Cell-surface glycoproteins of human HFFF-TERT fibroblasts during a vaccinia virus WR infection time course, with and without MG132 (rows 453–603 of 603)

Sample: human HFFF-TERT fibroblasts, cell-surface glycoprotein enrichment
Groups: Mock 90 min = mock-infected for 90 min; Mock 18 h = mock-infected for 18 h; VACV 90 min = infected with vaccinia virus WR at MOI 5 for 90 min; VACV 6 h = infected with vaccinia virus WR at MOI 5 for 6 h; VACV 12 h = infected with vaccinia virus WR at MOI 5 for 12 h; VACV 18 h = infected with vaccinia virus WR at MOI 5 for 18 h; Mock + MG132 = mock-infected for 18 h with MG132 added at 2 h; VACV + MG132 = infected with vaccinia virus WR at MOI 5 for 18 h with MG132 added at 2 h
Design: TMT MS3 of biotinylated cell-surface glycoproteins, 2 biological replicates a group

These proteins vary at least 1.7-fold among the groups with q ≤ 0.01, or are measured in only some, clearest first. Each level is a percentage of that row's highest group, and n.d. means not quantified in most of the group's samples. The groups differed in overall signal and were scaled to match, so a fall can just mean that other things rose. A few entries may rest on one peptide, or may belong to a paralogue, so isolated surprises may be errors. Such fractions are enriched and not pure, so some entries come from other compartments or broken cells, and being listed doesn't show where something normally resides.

Gene	Name	Mock 90 min	Mock 18 h	VACV 90 min	VACV 6 h	VACV 12 h	VACV 18 h	Mock + MG132	VACV + MG132
PGRMC2	Membrane-associated progesterone receptor component 2	44	48	46	51	63	64	47	100
APLP2	Amyloid beta precursor like protein 2	64	63	66	65	48	43	83	100
IGDCC4	Immunoglobulin superfamily DCC subclass member 4	99	97	100	77	81	54	55	48
FZD5	Frizzled-5	51	62	57	52	52	49	100	71
STXBP3	Syntaxin-binding protein 3	88	83	83	69	58	47	100	56
NCR3LG1	Natural cytotoxicity triggering receptor 3 ligand 1	67	80	100	70	62	47	75	48
TTMP	TPA-induced transmembrane protein	47	51	50	47	63	51	76	100
SLC12A5	Solute carrier family 12 member 5	60	55	56	45	83	100	72	66
ULBP3	UL16-binding protein 3	75	89	100	74	64	49	82	55
GAPDH	Glyceraldehyde-3-phosphate dehydrogenase	45	59	62	65	77	100	49	76
PALS2	Protein PALS2	70	57	65	54	41	38	100	45
RASA3	Ras GTPase-activating protein 3	84	83	86	95	59	45	100	48
TPRA1	Transmembrane protein adipocyte-associated 1	57	57	55	46	82	100	49	59
FST	Follistatin	93	100	90	68	50	52	70	48
NEGR1	Neuronal growth regulator 1	59	71	100	57	59	49	58	44
MEAK7	MTOR-associated protein MEAK7	77	79	78	72	52	45	100	51
XXYLT1	Xyloside xylosyltransferase 1	49	49	45	58	76	79	49	100
MDH2	Malate dehydrogenase, mitochondrial	45	41	40	62	76	91	46	100
HSPD1	60 kDa heat shock protein, mitochondrial	76	58	48	61	54	67	94	100
TMEM219	Insulin-like growth factor-binding protein 3 receptor	48	46	47	41	71	100	79	69
CDH2	Cadherin-2	89	93	100	74	69	53	72	54
CLCN5	H(+)/Cl(-) exchange transporter 5	40	41	44	59	80	100	59	58
IFNAR1	Interferon alpha/beta receptor 1	97	100	98	87	66	53	57	59
TAOK3	Serine/threonine-protein kinase TAO3	77	76	80	58	56	39	100	60
KIRREL1	Kin of IRRE-like protein 1	92	100	96	78	67	57	100	53
SLC39A6	Zinc transporter ZIP6	88	91	100	69	63	42	61	54
RHOG	Rho-related GTP-binding protein RhoG	81	82	80	79	51	51	100	54
CPXM2	Inactive carboxypeptidase-like protein X2	78	100	85	59	95	59	40	58
GYG1	Glycogenin-1	49	46	51	52	81	75	56	100
SRSF4	Serine/arginine-rich splicing factor 4	43	47	47	62	70	68	52	100
FLRT3	Leucine-rich repeat transmembrane protein FLRT3	93	98	100	82	71	51	78	59
ENG	Endoglin	97	95	100	92	92	68	52	60
NTM	Neurotrimin	59	70	100	54	57	48	45	44
ADAM10	Disintegrin and metalloproteinase domain-containing protein 10	81	89	88	89	70	52	100	60
COX5A	Cytochrome c oxidase subunit 5A, mitochondrial	46	54	43	64	64	81	56	100
SLC12A4	Solute carrier family 12 member 4	64	61	63	50	90	100	73	66
MET	Hepatocyte growth factor receptor	95	100	94	95	100	67	55	52
RCN3	Reticulocalbin-3	48	43	46	52	70	63	55	100
SHISA4	Protein shisa-4	85	100	90	84	64	53	81	51
PTPRM	Receptor-type tyrosine-protein phosphatase mu	100	98	95	85	84	54	62	52
HSPB1	Heat shock protein beta-1	51	61	61	70	78	100	66	41
PRPF38B	Pre-mRNA-splicing factor 38B	47	52	47	78	82	73	49	100
ATP13A3	Polyamine-transporting ATPase 13A3	98	100	95	93	100	82	48	46
COL4A5	Collagen alpha-5(IV) chain	48	61	53	63	75	76	48	100
EDA2R	Tumor necrosis factor receptor superfamily member 27	100	95	95	75	73	60	48	42
DCAF15	DDB1- and CUL4-associated factor 15	70	58	61	57	95	100	47	73
CCT2	T-complex protein 1 subunit beta	51	57	46	95	88	94	53	100
NOTCH2	Neurogenic locus notch homolog protein 2	93	90	100	80	86	63	69	46
HLA-C	HLA class I histocompatibility antigen, C alpha chain	95	100	99	100	75	65	56	57
ARGLU1	Arginine and glutamate-rich protein 1	57	64	50	73	69	59	58	100
FAT4	Protocadherin Fat 4	100	92	95	85	82	58	53	53
SLC31A1	High affinity copper uptake protein 1	63	74	71	68	64	51	100	64
IL15RA	Interleukin-15 receptor subunit alpha	95	100	99	88	81	56	66	51
ADAM9	Disintegrin and metalloproteinase domain-containing protein 9	75	83	72	57	61	55	100	69
COLEC12	Collectin-12	50	51	66	53	97	100	53	99
ACVR1	Activin receptor type-1	98	100	96	93	90	64	81	51
EPHA5	Ephrin type-A receptor 5	88	100	95	82	90	52	88	62
RRAS2	Ras-related protein R-Ras2	66	82	83	71	51	43	100	56
PLPP3	Phospholipid phosphatase 3	66	76	91	60	54	48	100	69
SIDT2	SID1 transmembrane family member 2	56	52	59	58	70	100	49	90
GNAI3	Guanine nucleotide-binding protein G(i) subunit alpha-3	57	63	71	58	54	51	100	58
TAOK2	Serine/threonine-protein kinase TAO2	77	87	82	75	57	47	100	59
ARFGEF1	Brefeldin A-inhibited guanine nucleotide-exchange protein 1	64	53	61	64	74	100	51	59
SLC6A15	Sodium-dependent neutral amino acid transporter B(0)AT2	49	56	56	56	69	59	100	83
KCNK2	Potassium channel subfamily K member 2	94	100	92	83	81	56	67	50
PTPRF	Receptor-type tyrosine-protein phosphatase F	100	95	94	60	71	51	66	47
ITCH	E3 ubiquitin-protein ligase Itchy homolog	100	76	88	68	57	48	59	44
TPCN1	Two pore channel protein 1	61	66	65	55	86	100	54	69
LRRC15	Leucine-rich repeat-containing protein 15	92	97	98	83	79	51	100	59
BDKRB2	B2 bradykinin receptor	93	100	99	85	74	49	81	59
PTPRG	Receptor-type tyrosine-protein phosphatase gamma	92	85	100	80	79	53	71	59
MRC2	C-type mannose receptor 2	70	66	60	57	95	100	75	54
SLC7A11	Cystine/glutamate transporter	48	71	59	74	70	56	100	82
CCN2	CCN family member 2	56	46	55	73	75	73	55	100
SIRPA	Tyrosine-protein phosphatase non-receptor type substrate 1	93	100	98	83	74	56	83	59
TMEM119	Transmembrane protein 119	89	100	99	85	80	50	62	56
JAG2	Protein jagged-2	98	100	98	69	71	53	48	48
PTK7	Inactive tyrosine-protein kinase 7	96	100	97	83	85	58	63	54
DST	Dystonin	99	94	100	82	74	53	60	45
SLC1A4	Neutral amino acid transporter A	86	91	90	74	69	54	100	69
SLC6A8	Sodium- and chloride-dependent creatine transporter 1	91	95	88	77	70	49	100	57
CNP	2',3'-cyclic-nucleotide 3'-phosphodiesterase	85	87	86	67	60	54	100	67
PTN	Pleiotrophin	91	100	92	65	70	49	67	47
CTNNA1	Catenin alpha-1	90	90	82	92	54	54	100	72
YWHAH	14-3-3 protein eta	88	87	80	100	47	59	83	60
MYADM	Myeloid-associated differentiation marker	79	88	100	62	65	64	52	59
TEK	Angiopoietin-1 receptor	100	98	98	91	79	57	72	54
NRP2	Neuropilin-2	71	74	75	65	67	51	100	88
SERINC5	Serine incorporator 5	50	55	57	46	56	48	100	59
SLC39A14	Metal cation symporter ZIP14	57	65	60	54	66	54	100	61
NDST1	Bifunctional heparan sulfate N-deacetylase/N-sulfotransferase 1	97	99	97	70	57	64	52	100
CTNND1	Catenin delta-1	84	87	90	80	67	54	100	65
BGN	Biglycan	66	77	74	100	88	82	52	82
CSRP1	Cysteine and glycine-rich protein 1	78	82	78	73	64	50	100	53
SNAP23	Synaptosomal-associated protein 23	63	61	64	51	55	49	100	64
PLAUR	Urokinase plasminogen activator surface receptor	54	59	64	56	55	49	100	60
CSMD2	CUB and sushi domain-containing protein 2	98	87	100	66	71	60	55	55
KITLG	Kit ligand	100	98	94	90	90	63	87	55
JAG1	Protein jagged-1	100	100	99	72	75	57	54	53
TIMP1	Metalloproteinase inhibitor 1	86	100	83	64	59	51	53	69
CA12	Carbonic anhydrase 12	87	100	98	86	82	57	66	48
PLVAP	Plasmalemma vesicle-associated protein	99	58	100	52	53	69	66	54
CLU	Clusterin	62	62	64	59	64	49	100	86
ACKR4	Atypical chemokine receptor 4	78	82	88	74	62	50	100	68
STOM	Stomatin	54	57	73	59	82	79	65	100
ROBO1	Roundabout homolog 1	97	100	99	79	81	66	54	56
TMEM51	Transmembrane protein 51	93	100	100	79	69	57	87	72
SLC2A1	Solute carrier family 2, facilitated glucose transporter member 1	52	54	59	56	80	100	83	80
IPO5	Importin-5	66	62	72	58	94	100	54	55
FLNA	Filamin-A	76	70	69	98	80	100	49	75
TMEM43	Transmembrane protein 43	53	52	66	66	73	64	56	100
KIRREL3	Kin of IRRE-like protein 3	91	100	94	87	66	56	63	55
CDC42	Cell division control protein 42 homolog	67	76	68	60	52	50	100	65
SLC1A5	Neutral amino acid transporter B(0)	79	85	81	79	67	57	100	70
EEF1A2	Elongation factor 1-alpha 2	59	59	49	100	69	73	60	76
SCARA3	Scavenger receptor class A member 3	60	56	57	49	100	90	62	74
MYO1B	Unconventional myosin-Ib	83	78	84	71	66	55	100	57
NECTIN3	Nectin-3	96	98	100	83	81	57	83	65
LMF2	Lipase maturation factor 2	52	58	51	68	80	77	52	100
EHD4	EH domain-containing protein 4	74	74	75	72	55	54	100	63
PCDH9	Protocadherin-9	99	100	96	82	84	51	55	58
UBR4	E3 ubiquitin-protein ligase UBR4	73	69	77	76	90	100	56	65
ACTN4	Alpha-actinin-4	53	52	54	72	68	100	57	95
CHRM2	Muscarinic acetylcholine receptor M2	89	100	94	77	86	56	66	58
ITPA	Inosine triphosphate pyrophosphatase	100	78	80	87	51	72	69	58
ADCY9	Adenylate cyclase type 9	94	100	96	81	78	54	60	59
SPPL2B	Signal peptide peptidase-like 2B	58	59	59	57	63	61	100	85
PTPRA	Receptor-type tyrosine-protein phosphatase alpha	94	94	100	82	81	54	68	62
ADAM12	Disintegrin and metalloproteinase domain-containing protein 12	56	67	58	63	94	80	100	96
PRDM2	PR domain zinc finger protein 2	92	95	100	74	88	72	58	56
ARMC9	LisH domain-containing protein ARMC9	96	94	100	96	73	76	59	56
H6PD	GDH/6PGL endoplasmic bifunctional protein	60	53	60	52	81	68	59	100
PGAP6	Post-GPI attachment to proteins factor 6	100	93	93	74	69	52	71	58
COL14A1	Collagen alpha-1(XIV) chain	60	60	61	55	88	76	53	100
PACC1	Proton-activated chloride channel	60	63	59	57	91	89	100	79
IPO9	Importin-9	88	94	99	79	100	95	54	58
TFPI	Tissue factor pathway inhibitor	74	87	100	63	77	56	77	56
IL27RA	Interleukin-27 receptor subunit alpha	81	85	80	81	100	56	66	64
ROBO2	Roundabout homolog 2	96	100	98	81	83	53	63	55
PXDN	Peroxidasin homolog	66	80	66	90	100	81	53	99
GYPC	Glycophorin-C	99	100	99	91	75	61	85	56
RAB15	Ras-related protein Rab-15	64	72	70	55	55	54	100	63
SV2A	Synaptic vesicle glycoprotein 2A	68	66	63	55	85	94	100	84
IL17RC	Interleukin-17 receptor C	93	100	94	98	84	73	70	57
PLXNB2	Plexin-B2	95	100	100	82	86	62	75	57
DDR1	Epithelial discoidin domain-containing receptor 1	92	95	90	92	81	67	100	58
FKBP2	Peptidyl-prolyl cis-trans isomerase FKBP2	56	61	58	71	76	83	58	100
ADA	Adenosine deaminase	65	74	93	74	91	58	100	64
RAB1A	Ras-related protein Rab-1A	57	70	61	64	77	100	89	95
EFEMP2	EGF-containing fibulin-like extracellular matrix protein 2	94	94	94	100	95	62	57	65
RFTN1	Raftlin	94	92	100	85	86	57	94	64